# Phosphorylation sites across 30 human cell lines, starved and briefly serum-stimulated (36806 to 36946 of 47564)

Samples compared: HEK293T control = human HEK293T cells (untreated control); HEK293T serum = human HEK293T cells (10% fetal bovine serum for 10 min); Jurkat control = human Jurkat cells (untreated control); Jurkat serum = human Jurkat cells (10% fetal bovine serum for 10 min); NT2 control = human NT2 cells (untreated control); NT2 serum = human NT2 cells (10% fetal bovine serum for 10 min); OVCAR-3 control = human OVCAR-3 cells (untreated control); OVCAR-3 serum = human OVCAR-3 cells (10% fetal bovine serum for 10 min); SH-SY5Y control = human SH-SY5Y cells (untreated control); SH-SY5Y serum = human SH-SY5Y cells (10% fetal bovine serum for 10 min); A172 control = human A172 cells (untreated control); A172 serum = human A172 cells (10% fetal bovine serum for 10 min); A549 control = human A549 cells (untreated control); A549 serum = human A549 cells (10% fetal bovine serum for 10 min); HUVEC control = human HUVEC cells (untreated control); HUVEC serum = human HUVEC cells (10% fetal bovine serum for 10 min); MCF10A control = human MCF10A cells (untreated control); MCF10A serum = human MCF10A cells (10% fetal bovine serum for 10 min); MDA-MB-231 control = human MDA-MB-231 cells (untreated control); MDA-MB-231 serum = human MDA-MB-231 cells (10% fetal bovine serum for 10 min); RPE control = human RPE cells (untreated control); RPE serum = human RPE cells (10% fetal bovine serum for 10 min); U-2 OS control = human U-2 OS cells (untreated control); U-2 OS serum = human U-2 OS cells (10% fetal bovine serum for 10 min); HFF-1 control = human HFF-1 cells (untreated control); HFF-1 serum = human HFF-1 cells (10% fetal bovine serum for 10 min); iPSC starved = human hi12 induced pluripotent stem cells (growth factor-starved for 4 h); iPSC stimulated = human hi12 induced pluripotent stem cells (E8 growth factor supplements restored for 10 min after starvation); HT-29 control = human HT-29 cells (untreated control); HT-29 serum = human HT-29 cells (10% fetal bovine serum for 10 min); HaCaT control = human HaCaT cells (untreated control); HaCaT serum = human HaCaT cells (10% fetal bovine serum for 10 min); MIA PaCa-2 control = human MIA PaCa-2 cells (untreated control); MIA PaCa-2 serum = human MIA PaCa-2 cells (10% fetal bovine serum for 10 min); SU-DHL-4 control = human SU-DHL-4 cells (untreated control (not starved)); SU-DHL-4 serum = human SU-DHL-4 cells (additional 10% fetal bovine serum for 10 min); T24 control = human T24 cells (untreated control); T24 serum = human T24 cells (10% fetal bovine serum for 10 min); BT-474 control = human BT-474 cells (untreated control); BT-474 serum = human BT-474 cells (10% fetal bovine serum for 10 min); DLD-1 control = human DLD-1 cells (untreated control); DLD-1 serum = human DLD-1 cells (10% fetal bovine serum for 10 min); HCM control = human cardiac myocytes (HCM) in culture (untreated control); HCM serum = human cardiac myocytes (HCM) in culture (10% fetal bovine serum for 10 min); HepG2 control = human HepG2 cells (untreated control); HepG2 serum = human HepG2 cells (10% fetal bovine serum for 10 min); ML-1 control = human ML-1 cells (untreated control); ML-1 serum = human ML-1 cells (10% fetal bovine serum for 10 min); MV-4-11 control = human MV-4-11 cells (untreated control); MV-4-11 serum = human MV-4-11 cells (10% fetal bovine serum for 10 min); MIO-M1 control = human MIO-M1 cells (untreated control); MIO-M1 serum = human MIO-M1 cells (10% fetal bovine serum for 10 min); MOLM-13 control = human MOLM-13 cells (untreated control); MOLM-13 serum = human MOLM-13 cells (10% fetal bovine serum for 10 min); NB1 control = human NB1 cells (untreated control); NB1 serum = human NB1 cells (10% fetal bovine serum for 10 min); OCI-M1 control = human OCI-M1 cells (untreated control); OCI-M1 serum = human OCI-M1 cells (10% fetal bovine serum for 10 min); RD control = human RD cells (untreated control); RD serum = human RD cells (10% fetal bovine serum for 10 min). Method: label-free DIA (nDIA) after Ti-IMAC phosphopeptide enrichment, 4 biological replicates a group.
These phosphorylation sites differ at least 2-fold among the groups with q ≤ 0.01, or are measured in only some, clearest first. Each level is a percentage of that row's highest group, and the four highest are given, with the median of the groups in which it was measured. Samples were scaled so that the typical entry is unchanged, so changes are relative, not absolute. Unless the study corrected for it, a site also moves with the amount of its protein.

| gene name | site | accession | name | levels |
| --- | --- | --- | --- | --- |
| USP47 | S865 | Q96K76 | Ubiquitin carboxyl-terminal hydrolase 47 | MOLM-13 serum (100), MOLM-13 control (86), SU-DHL-4 control (4), SU-DHL-4 serum (3) |
| LAD1 | S485 | O00515 | Ladinin-1 | HaCaT serum (100), HaCaT control (65), HT-29 serum (16), HT-29 control (13), median of 6 (13) |
| BCOR | Y1407 | Q6W2J9 | BCL-6 corepressor | HEK293T control (100), MV-4-11 serum (86), MV-4-11 control (64), HEK293T serum (50), median of 12 (24) |
| THEMIS2 | Y440 | Q5TEJ8 | Protein THEMIS2 | SU-DHL-4 serum (100), MOLM-13 control (72), OVCAR-3 control (61), SU-DHL-4 control (56), median of 8 (54) |
| CDKAL1 | S449 | Q5VV42 | Threonylcarbamoyladenosine tRNA methylthiotransferase | DLD-1 control (100), DLD-1 serum (2) |
| ACIN1 | T1108 | Q9UKV3 | Apoptotic chromatin condensation inducer in the nucleus | U-2 OS control (100), U-2 OS serum (85), HepG2 control (55), MDA-MB-231 serum (31), median of 6 (31) |
| TRIM24 | S798 | O15164 | Transcription intermediary factor 1-alpha | iPSC stimulated (100), iPSC starved (71), MV-4-11 serum (34), RD control (16), median of 8 (10) |
| CHD3 | S73 | Q12873 | Chromodomain-helicase-DNA-binding protein 3 | SU-DHL-4 control (100), SU-DHL-4 serum (97), HaCaT control (75), HaCaT serum (63), median of 12 (21) |
| CCDC88C | T1533 | Q9P219 | Protein Daple | HUVEC control (100), iPSC starved (75), BT-474 serum (73), HUVEC serum (11), median of 8 (8) |
| PARD3 | T401 | Q8TEW0 | Partitioning defective 3 homolog | ML-1 serum (100), SH-SY5Y control (99), ML-1 control (92), SH-SY5Y serum (86), median of 22 (21) |
| NCKAP5 | S978 | O14513 | Nck-associated protein 5 | OVCAR-3 control (100), OVCAR-3 serum (96), ML-1 control (52), HCM serum (51), median of 8 (47) |
| UBE4A | S1034 | Q14139 | Ubiquitin conjugation factor E4 A | MIO-M1 serum (100), HT-29 serum (76), MIO-M1 control (55), NB1 control (49), median of 14 (32) |
| GRIN2A | S1459 | Q12879 | Glutamate receptor ionotropic, NMDA 2A | ML-1 control (100), ML-1 serum (45), NT2 control (22), NT2 serum (20), median of 6 (20) |
| NOP14 | S148 | P78316 | Nucleolar protein 14 | U-2 OS serum (100), Jurkat serum (82), iPSC stimulated (68), HUVEC control (38), median of 8 (27) |
| PGRMC1 | T74 | O00264 | Membrane-associated progesterone receptor component 1 | Jurkat control (100), HFF-1 control (96), Jurkat serum (93), HFF-1 serum (82), median of 8 (46) |
| ARHGAP45 | S99 | Q92619 | Rho GTPase-activating protein 45 | MOLM-13 serum (100), MOLM-13 control (74), MV-4-11 serum (60), MV-4-11 control (23), median of 8 (20) |
| DPH2 | T467 | Q9BQC3 | 2-(3-amino-3-carboxypropyl)histidine synthase subunit 2 | iPSC starved (100), iPSC stimulated (98), SH-SY5Y control (66), OVCAR-3 control (66), median of 20 (36) |
| SSX2IP | Y596 | Q9Y2D8 | Afadin- and alpha-actinin-binding protein | MIO-M1 serum (100), HCM control (70), RD serum (49), HCM serum (47), median of 16 (24) |
| SFN | S149 | P31947 | 14-3-3 protein sigma | MCF10A control (100), MCF10A serum (66), HaCaT control (33), HaCaT serum (32), median of 6 (32) |
| EHBP1 | S420 | Q8NDI1 | EH domain-binding protein 1 | HFF-1 serum (100), HepG2 serum (87), HepG2 control (84), HFF-1 control (82), median of 20 (48) |
| FLT3 | Y969 | P36888 | Receptor-type tyrosine-protein kinase FLT3 | MOLM-13 control (100), MOLM-13 serum (65), MV-4-11 control (10), MV-4-11 serum (7) |
| ARHGEF19 | S364 | Q8IW93 | Rho guanine nucleotide exchange factor 19 | iPSC stimulated (100), iPSC starved (98), OVCAR-3 serum (33), OVCAR-3 control (4) |
| WNK1 | T2245 | Q9H4A3 | Serine/threonine-protein kinase WNK1 | MIA PaCa-2 serum (100), MIO-M1 serum (81), MIA PaCa-2 control (77), ML-1 serum (59), median of 16 (35) |
| HIVEP1 | S1141 | P15822 | Zinc finger protein 40 | MIA PaCa-2 control (100), BT-474 control (72), MDA-MB-231 control (70), HUVEC serum (61), median of 12 (25) |
| AKAP9 | S1564 | Q99996 | A-kinase anchor protein 9 | MDA-MB-231 serum (100), MIO-M1 serum (86), OCI-M1 serum (74), OCI-M1 control (65), median of 14 (15) |
| CTNNB1 | Y654 | P35222 | Catenin beta-1 | HUVEC control (100), HUVEC serum (69), HepG2 serum (5), HepG2 control (3) |
| RUNDC3A | S440 | Q59EK9 | RUN domain-containing protein 3A | SH-SY5Y serum (100), SH-SY5Y control (2) |
| UTP14C | T539 | Q5TAP6 | U3 small nucleolar RNA-associated protein 14 homolog C | RD control (100), MOLM-13 serum (69), MIA PaCa-2 control (42), MOLM-13 control (34), median of 6 (34) |
| ACOT13 | Y90 | Q9NPJ3 | Acyl-coenzyme A thioesterase 13 | MOLM-13 serum (100), RD control (96), SU-DHL-4 serum (29), MOLM-13 control (28), median of 12 (21) |
| TIAM2 | S209 | Q8IVF5 | Rho guanine nucleotide exchange factor TIAM2 | U-2 OS control (100), MDA-MB-231 control (54), U-2 OS serum (35), A172 serum (28), median of 8 (27) |
| CEP170 | T682 | Q5SW79 | Centrosomal protein of 170 kDa | NB1 control (100), NB1 serum (93), RD control (25), iPSC starved (24), median of 12 (9) |
| TAB3 | S5 | Q8N5C8 | TGF-beta-activated kinase 1 and MAP3K7-binding protein 3 | MCF10A serum (100), A172 control (72), HepG2 control (56), HepG2 serum (55), median of 22 (27) |
| TUBB4B | T386 | P68371 | Tubulin beta-4B chain | MIO-M1 control (100), MIO-M1 serum (69), OCI-M1 serum (52), MOLM-13 serum (23), median of 6 (23) |
| BAZ1B | S160 | Q9UIG0 | Tyrosine-protein kinase BAZ1B | OCI-M1 serum (100), U-2 OS control (100), OCI-M1 control (74), HEK293T control (25), median of 6 (25) |
| SPRY2 | Y55 | O43597 | Protein sprouty homolog 2 | MCF10A serum (100), RD serum (92), RD control (84), SH-SY5Y serum (63), median of 18 (25) |
| CLIP4 | S557 | Q8N3C7 | CAP-Gly domain-containing linker protein 4 | NB1 control (100), NB1 serum (92), U-2 OS control (5), U-2 OS serum (3) |
| TMX2 | S211 | Q9Y320 | Thioredoxin-related transmembrane protein 2 | HaCaT control (100), HaCaT serum (71), SH-SY5Y control (23), OVCAR-3 control (12), median of 6 (12) |
| ARHGEF18 | S1318 | Q6ZSZ5 | Rho guanine nucleotide exchange factor 18 | T24 serum (100), U-2 OS serum (58), MDA-MB-231 control (52), OVCAR-3 serum (45), median of 10 (19) |
| EFCAB7 | S50 | A8K855 | EF-hand calcium-binding domain-containing protein 7 | SH-SY5Y control (100), SH-SY5Y serum (63), RD serum (12), HEK293T control (8), median of 6 (8) |
| ATL1 | S15 | Q8WXF7 | Atlastin-1 | NB1 control (100), ML-1 control (80), ML-1 serum (46), NB1 serum (3) |
| SLK | T774 | Q9H2G2 | STE20-like serine/threonine-protein kinase | MIO-M1 control (100), DLD-1 serum (88), NT2 control (24), MIO-M1 serum (4), median of 6 (4) |
| ARHGAP21 | Y756 | Q5T5U3 | Rho GTPase-activating protein 21 | HFF-1 serum (100), DLD-1 serum (78), DLD-1 control (71), ML-1 serum (57), median of 14 (16) |
| ANAPC7 | S85 | Q9UJX3 | Anaphase-promoting complex subunit 7 | HEK293T control (100), OCI-M1 serum (96), OCI-M1 control (85), T24 control (64), median of 6 (64) |
| SLC12A2 | S50 | P55011 | Solute carrier family 12 member 2 | HT-29 control (100), HT-29 serum (89), DLD-1 control (4), DLD-1 serum (2) |
| MAGI3 | S945 | Q5TCQ9 | Membrane-associated guanylate kinase, WW and PDZ domain-containing protein 3 | MIO-M1 control (100), MDA-MB-231 control (34), A549 control (24), MIO-M1 serum (19), median of 14 (13) |
| URB1 | T1101 | O60287 | Nucleolar pre-ribosomal-associated protein 1 | OCI-M1 control (100), Jurkat serum (49), HepG2 control (26), OCI-M1 serum (22), median of 12 (13) |
| COPG1 | S632 | Q9Y678 | Coatomer subunit gamma-1 | MOLM-13 control (100), MOLM-13 serum (1) |
| RNF40 | T529 | O75150 | E3 ubiquitin-protein ligase BRE1B | SU-DHL-4 serum (100), BT-474 control (70), BT-474 serum (58), OCI-M1 serum (52), median of 18 (23) |
| CTTNBP2NL | S527 | Q9P2B4 | CTTNBP2 N-terminal-like protein | iPSC starved (100), iPSC stimulated (71), U-2 OS control (68), T24 serum (49), median of 8 (34) |
| ZC3H3 | S145 | Q8IXZ2 | Zinc finger CCCH domain-containing protein 3 | SU-DHL-4 serum (100), OCI-M1 serum (93), OCI-M1 control (89), SU-DHL-4 control (32), median of 8 (23) |
| ZNF513 | S96 | Q8N8E2 | Zinc finger protein 513 | SH-SY5Y control (100), SH-SY5Y serum (84), BT-474 serum (7), BT-474 control (4) |
| MGA | S2620 | Q8IWI9 | MAX gene-associated protein | iPSC stimulated (100), MOLM-13 serum (90), MV-4-11 serum (81), MV-4-11 control (81), median of 16 (19) |
| FRYL | S2454 | O94915 | Protein furry homolog-like | MIA PaCa-2 serum (100), MIA PaCa-2 control (85), Jurkat control (26), Jurkat serum (2) |
| HRNR | S2418 | Q86YZ3 | Hornerin | HaCaT control (100), SU-DHL-4 control (61), HaCaT serum (51), HCM control (39), median of 30 (23) |
| TOPBP1 | T822 | Q92547 | DNA topoisomerase 2-binding protein 1 | NT2 control (100), HEK293T control (89), NB1 control (52), NT2 serum (39), median of 12 (26) |
| DENND4A | S939 | Q7Z401 | C-myc promoter-binding protein | SU-DHL-4 serum (100), SU-DHL-4 control (86), T24 serum (6), T24 control (6) |
| POGZ | S1352 | Q7Z3K3 | Pogo transposable element with ZNF domain | SU-DHL-4 serum (100), OCI-M1 control (57), OCI-M1 serum (51), SU-DHL-4 control (43), median of 8 (24) |
| PRPF38A | S294 | Q8NAV1 | Pre-mRNA-splicing factor 38A | Jurkat control (100), Jurkat serum (1) |
| PALM | S245 | O75781 | Paralemmin-1 | A172 control (100), A172 serum (89), NB1 control (15), NB1 serum (6) |
| MLH1 | T14 | P40692 | DNA mismatch repair protein Mlh1 | U-2 OS serum (100), U-2 OS control (27), MDA-MB-231 serum (8), MDA-MB-231 control (2) |
| MYO18B | S20 | Q8IUG5 | Unconventional myosin-XVIIIb | U-2 OS serum (100), U-2 OS control (82), RD serum (23), RD control (15), median of 6 (15) |
| RAVER2 | S598 | Q9HCJ3 | Ribonucleoprotein PTB-binding 2 | Jurkat control (100), HEK293T control (94), iPSC starved (85), HEK293T serum (56), median of 8 (35) |
| CEP170 | T264 | Q5SW79 | Centrosomal protein of 170 kDa | A549 serum (100), HFF-1 control (77), DLD-1 control (59), A549 control (49), median of 6 (49) |
| M6PR | S267 | P20645 | Cation-dependent mannose-6-phosphate receptor | SU-DHL-4 serum (100), SU-DHL-4 control (44), U-2 OS serum (42), Jurkat control (36), median of 10 (31) |
| RPS6KB2 | S416 | Q9UBS0 | Ribosomal protein S6 kinase beta-2 | HCM serum (100), MCF10A serum (90), MCF10A control (15), HCM control (5) |
| LTBR | Y286 | P36941 | Tumor necrosis factor receptor superfamily member 3 | HUVEC serum (100), HUVEC control (2) |
| SHANK3 | T1102 | Q9BYB0 | SH3 and multiple ankyrin repeat domains protein 3 | HUVEC serum (100), HUVEC control (2) |
| TACC2 | S1267 | O95359 | Transforming acidic coiled-coil-containing protein 2 | HaCaT control (100), HaCaT serum (62), OVCAR-3 control (52), OVCAR-3 serum (42), median of 6 (42) |
| NUP62 | S418 | P37198 | Nuclear pore glycoprotein p62 | NT2 serum (100), RD serum (93), A549 control (90), HepG2 serum (85), median of 28 (41) |
| C6orf132 | S854 | Q5T0Z8 | Uncharacterized protein C6orf132 | OVCAR-3 serum (100), OVCAR-3 control (94), iPSC starved (8), iPSC stimulated (6) |
| SRP68 | S415 | Q9UHB9 | Signal recognition particle subunit SRP68 | OVCAR-3 control (100), HaCaT serum (82), OVCAR-3 serum (79), HaCaT control (46), median of 6 (46) |
| CEP95 | S229 | Q96GE4 | Centrosomal protein of 95 kDa | MV-4-11 control (100), MV-4-11 serum (67), SU-DHL-4 serum (53), SU-DHL-4 control (34), median of 12 (13) |
| HDGFL2 | S264 | Q7Z4V5 | Hepatoma-derived growth factor-related protein 2 | SU-DHL-4 control (100), SU-DHL-4 serum (76), NT2 control (74), HEK293T control (53), median of 8 (26) |
| AHNAK | S2080 | Q09666 | Neuroblast differentiation-associated protein AHNAK | HFF-1 serum (100), HFF-1 control (70), HCM serum (26), MDA-MB-231 serum (24), median of 6 (24) |
| MYO5A | S1153 | Q9Y4I1 | Unconventional myosin-Va | T24 control (100), T24 serum (46), A549 serum (26), A549 control (17), median of 10 (12) |
| MARK1 | S593 | Q9P0L2 | Serine/threonine-protein kinase MARK1 | NT2 control (100), SH-SY5Y control (70), SH-SY5Y serum (25), HEK293T control (17), median of 6 (17) |
| NCOA1 | S762 | Q15788 | Nuclear receptor coactivator 1 | NB1 control (100), RD serum (79), NB1 serum (60), SH-SY5Y control (48), median of 6 (48) |
| N4BP2 | S949 | Q86UW6 | NEDD4-binding protein 2 | Jurkat control (100), Jurkat serum (93), MOLM-13 control (36), RD control (30), median of 8 (15) |
| FAT1 | S4235 | Q14517 | Protocadherin Fat 1 | ML-1 control (100), ML-1 serum (55), HepG2 control (13), OVCAR-3 control (7), median of 8 (7) |
| BTBD7 | Y972 | Q9P203 | BTB/POZ domain-containing protein 7 | HT-29 serum (100), MDA-MB-231 serum (92), MDA-MB-231 control (88), RPE serum (77), median of 18 (26) |
| ODR4 | S264 | Q5SWX8 | Protein odr-4 homolog | NB1 serum (100), NB1 control (73), ML-1 control (67), ML-1 serum (63), median of 16 (15) |
| DTX3L | S296 | Q8TDB6 | E3 ubiquitin-protein ligase DTX3L | OCI-M1 control (100), OCI-M1 serum (62), OVCAR-3 control (17), OVCAR-3 serum (3) |
| TARBP2 | S156 | Q15633 | RISC-loading complex subunit TARBP2 | Jurkat control (100), OVCAR-3 serum (79), OVCAR-3 control (79), A549 control (51), median of 16 (15) |
| IGF2BP3 | T558 | O00425 | Insulin-like growth factor 2 mRNA-binding protein 3 | HaCaT serum (100), T24 control (63), T24 serum (47), HaCaT control (39), median of 10 (18) |
| NPM1 | S242 | P06748 | Nucleophosmin | Jurkat control (100), SU-DHL-4 control (37), Jurkat serum (32), SU-DHL-4 serum (22), median of 6 (22) |
| ARHGAP32 | Y2029 | A7KAX9 | Rho GTPase-activating protein 32 | BT-474 control (100), BT-474 serum (38), DLD-1 control (14), DLD-1 serum (5) |
| ZFAND1 | Y165 | Q8TCF1 | AN1-type zinc finger protein 1 | MOLM-13 control (100), MOLM-13 serum (76), NB1 control (25), NB1 serum (20), median of 6 (20) |
| ARHGEF12 | S1273 | Q9NZN5 | Rho guanine nucleotide exchange factor 12 | BT-474 serum (100), BT-474 control (81), HT-29 control (7), HT-29 serum (7) |
| PRPF38A | S296 | Q8NAV1 | Pre-mRNA-splicing factor 38A | Jurkat control (100), Jurkat serum (1) |
| CDK13 | S1357 | Q14004 | Cyclin-dependent kinase 13 | SU-DHL-4 serum (100), SU-DHL-4 control (3) |
| NOL3 | Y105 | O60936 | Nucleolar protein 3 | ML-1 serum (100), MDA-MB-231 control (66), BT-474 control (52), MIO-M1 serum (51), median of 22 (16) |
| PRKAG2 | S162 | Q9UGJ0 | 5'-AMP-activated protein kinase subunit gamma-2 | HEK293T control (100), BT-474 control (90), HEK293T serum (58), MCF10A control (45), median of 6 (45) |
| EEF1A1 | T6 | P68104 | Elongation factor 1-alpha 1 | DLD-1 control (100), Jurkat serum (71), ML-1 control (63), MV-4-11 serum (55), median of 12 (38) |
| IMPDH2 | S508 | P12268 | Inosine-5'-monophosphate dehydrogenase 2 | OCI-M1 serum (100), OCI-M1 control (87), HaCaT serum (21), MOLM-13 serum (20), median of 8 (15) |
| TNS3 | Y802 | Q68CZ2 | Tensin-3 | HepG2 control (100), A549 control (45), A549 serum (40), HepG2 serum (35), median of 6 (35) |
| NMT2 | S229 | O60551 | Glycylpeptide N-tetradecanoyltransferase 2 | MDA-MB-231 serum (100), MDA-MB-231 control (1) |
| VAT1 | S267 | Q99536 | Synaptic vesicle membrane protein VAT-1 homolog | HT-29 control (100), A172 control (34), OCI-M1 serum (18), A172 serum (10), median of 6 (10) |
| FOXO3B | S97 | A0A2Z4LIS9 | Forkhead box protein O3B | MIA PaCa-2 control (100), RD serum (90), HEK293T serum (78), OCI-M1 serum (75), median of 20 (26) |
| CAMSAP1 | T1124 | Q5T5Y3 | Calmodulin-regulated spectrin-associated protein 1 | OVCAR-3 serum (100), A172 serum (65), OVCAR-3 control (18), NB1 serum (16), median of 6 (16) |
| KIAA1614 | Y1083 | Q5VZ46 | Uncharacterized protein KIAA1614 | HFF-1 serum (100), HFF-1 control (23), MIO-M1 serum (6), MIO-M1 control (4) |
| DYNC1LI1 | S458 | Q9Y6G9 | Cytoplasmic dynein 1 light intermediate chain 1 | OVCAR-3 serum (100), MDA-MB-231 control (68), MDA-MB-231 serum (54), T24 serum (18), median of 6 (18) |
| GPR176 | S343 | Q14439 | G-protein coupled receptor 176 | MIO-M1 serum (100), RPE serum (22), MIO-M1 control (17), RPE control (2) |
| ARF4 | S137 | P18085 | ADP-ribosylation factor 4 | RPE control (100), HUVEC serum (82), HFF-1 control (81), HUVEC control (73), median of 10 (43) |
| TADA2A | S348 | O75478 | Transcriptional adapter 2-alpha | NT2 control (100), Jurkat control (62), Jurkat serum (61), MV-4-11 serum (50), median of 24 (26) |
| MAP2 | Y637 | P11137 | Microtubule-associated protein 2 | SH-SY5Y serum (100), SH-SY5Y control (56), OVCAR-3 control (33), ML-1 serum (29), median of 20 (9) |
| CBR3 | S97 | O75828 | Carbonyl reductase [NADPH] 3 | NB1 control (100), NB1 serum (77), MIO-M1 control (53), MIO-M1 serum (35), median of 6 (35) |
| BPTF | S196 | Q12830 | Nucleosome-remodeling factor subunit BPTF | SU-DHL-4 serum (100), SU-DHL-4 control (68), NT2 control (3), NT2 serum (3) |
| CASP8AP2 | S1380 | Q9UKL3 | CASP8-associated protein 2 | MDA-MB-231 serum (100), Jurkat control (69), SH-SY5Y serum (69), MOLM-13 serum (57), median of 24 (29) |
| ARHGAP29 | S184 | Q52LW3 | Rho GTPase-activating protein 29 | HUVEC control (100), HUVEC serum (51), MCF10A control (7), MCF10A serum (2) |
| SKA3 | Y182 | Q8IX90 | Spindle and kinetochore-associated protein 3 | MDA-MB-231 serum (100), MOLM-13 control (62), DLD-1 control (56), DLD-1 serum (53), median of 10 (46) |
| CEP131 | S447 | Q9UPN4 | Centrosomal protein of 131 kDa | RD serum (100), OVCAR-3 control (93), RD control (88), ML-1 serum (81), median of 20 (42) |
| GAB2 | Y643 | Q9UQC2 | GRB2-associated-binding protein 2 | OVCAR-3 control (100), MV-4-11 control (56), MV-4-11 serum (56), OCI-M1 control (48), median of 20 (23) |
| RALGAPA1 | S1478 | Q6GYQ0 | Ral GTPase-activating protein subunit alpha-1 | Jurkat control (100), HaCaT control (10), HaCaT serum (4), Jurkat serum (3), median of 6 (3) |
| CCDC97 | S268 | Q96F63 | Coiled-coil domain-containing protein 97 | NT2 control (100), SU-DHL-4 serum (93), HEK293T control (77), HEK293T serum (63), median of 8 (58) |
| CNTROB | S154 | Q8N137 | Centrobin | SU-DHL-4 serum (100), MDA-MB-231 serum (40), MDA-MB-231 control (35), A549 serum (34), median of 8 (29) |
| PITPNM3 | S109 | Q9BZ71 | Membrane-associated phosphatidylinositol transfer protein 3 | MCF10A serum (100), BT-474 control (87), HaCaT control (76), BT-474 serum (36), median of 10 (29) |
| PPP1R15A | T540 | O75807 | Protein phosphatase 1 regulatory subunit 15A | MIO-M1 control (100), DLD-1 control (89), OCI-M1 control (72), DLD-1 serum (63), median of 18 (33) |
| SPTBN1 | T1093 | Q01082 | Spectrin beta chain, non-erythrocytic 1 | HepG2 control (100), RD control (57), HepG2 serum (57), RD serum (39), median of 6 (39) |
| SLC4A7 | Y44 | Q9Y6M7 | Sodium bicarbonate cotransporter 3 | HCM control (100), HCM serum (92), NB1 control (47), NB1 serum (36), median of 6 (36) |
| NIPBL | S588 | Q6KC79 | Nipped-B-like protein | SH-SY5Y serum (100), SH-SY5Y control (40), NT2 serum (18), SU-DHL-4 control (15), median of 8 (13) |
| PRPF38A | S292 | Q8NAV1 | Pre-mRNA-splicing factor 38A | Jurkat control (100), Jurkat serum (1) |
| SNRNP200 | S8 | O75643 | U5 small nuclear ribonucleoprotein 200 kDa helicase | iPSC starved (100), NT2 control (94), MIA PaCa-2 serum (73), NT2 serum (62), median of 32 (19) |
| DLGAP5 | S629 | Q15398 | Disks large-associated protein 5 | iPSC stimulated (100), HEK293T serum (85), MDA-MB-231 control (60), MDA-MB-231 serum (48), median of 16 (22) |
| EIF3A | T295 | Q14152 | Eukaryotic translation initiation factor 3 subunit A | MOLM-13 control (100), MOLM-13 serum (45), OCI-M1 control (23), OCI-M1 serum (2) |
| SLC7A3 | Y615 | Q8WY07 | Cationic amino acid transporter 3 | HEK293T serum (100), HEK293T control (20), iPSC stimulated (7), iPSC starved (3) |
| CACNA1H | T751 | O95180 | Voltage-dependent T-type calcium channel subunit alpha-1H | ML-1 control (100), ML-1 serum (22), NT2 control (9), NT2 serum (3) |
| TRIOBP | S2279 | Q9H2D6 | TRIO and F-actin-binding protein | HUVEC control (100), RPE control (96), HUVEC serum (69), RPE serum (58), median of 6 (58) |
| THSD1 | S458 | Q9NS62 | Thrombospondin type-1 domain-containing protein 1 | T24 control (100), T24 serum (81), HUVEC control (16), HUVEC serum (3) |
| ZNF280C | S76 | Q8ND82 | Zinc finger protein 280C | SH-SY5Y serum (100), SH-SY5Y control (98), HEK293T serum (69), ML-1 serum (56), median of 24 (36) |
| NOC2L | S240 | Q9Y3T9 | Nucleolar complex protein 2 homolog | SU-DHL-4 control (100), MOLM-13 serum (94), MOLM-13 control (86), SU-DHL-4 serum (82), median of 8 (71) |
| LYST | S1054 | Q99698 | Lysosomal-trafficking regulator | HCM serum (100), MOLM-13 control (78), OVCAR-3 serum (56), HCM control (52), median of 20 (24) |
| SLC7A6 | Y13 | Q92536 | Y+L amino acid transporter 2 | MIA PaCa-2 control (100), MIA PaCa-2 serum (26), Jurkat control (15), HT-29 control (12), median of 8 (5) |
| YEATS2 | S463 | Q9ULM3 | YEATS domain-containing protein 2 | RD serum (100), RD control (2) |
| TICRR | S1600 | Q7Z2Z1 | Treslin | BT-474 serum (100), MIA PaCa-2 control (71), MIA PaCa-2 serum (51), DLD-1 serum (29), median of 12 (18) |
| ZW10 | Y716 | O43264 | Centromere/kinetochore protein zw10 homolog | Jurkat control (100), Jurkat serum (84), HCM serum (29), HCM control (2) |
| DENND4C | S737 | Q5VZ89 | DENN domain-containing protein 4C | OVCAR-3 serum (100), OVCAR-3 control (57), MV-4-11 control (31), MV-4-11 serum (23), median of 6 (23) |
| RBM33 | Y835 | Q96EV2 | RNA-binding protein 33 | HepG2 control (100), DLD-1 serum (85), MCF10A serum (65), MCF10A control (32), median of 6 (32) |
| MIA2 | S1262 | Q96PC5 | Melanoma inhibitory activity protein 2 | BT-474 control (100), BT-474 serum (96), OCI-M1 control (87), A549 serum (52), median of 22 (34) |
| CNOT2 | S101 | Q9NZN8 | CCR4-NOT transcription complex subunit 2 | HUVEC serum (100), HUVEC control (2) |
| RPL26 | S32 | P61254 | Large ribosomal subunit protein uL24 | Jurkat control (100), Jurkat serum (50), MOLM-13 serum (40), SU-DHL-4 control (38), median of 10 (22) |
| SRCAP | T2310 | Q6ZRS2 | Helicase SRCAP | MV-4-11 serum (100), MOLM-13 control (66), OCI-M1 serum (65), MOLM-13 serum (60), median of 12 (24) |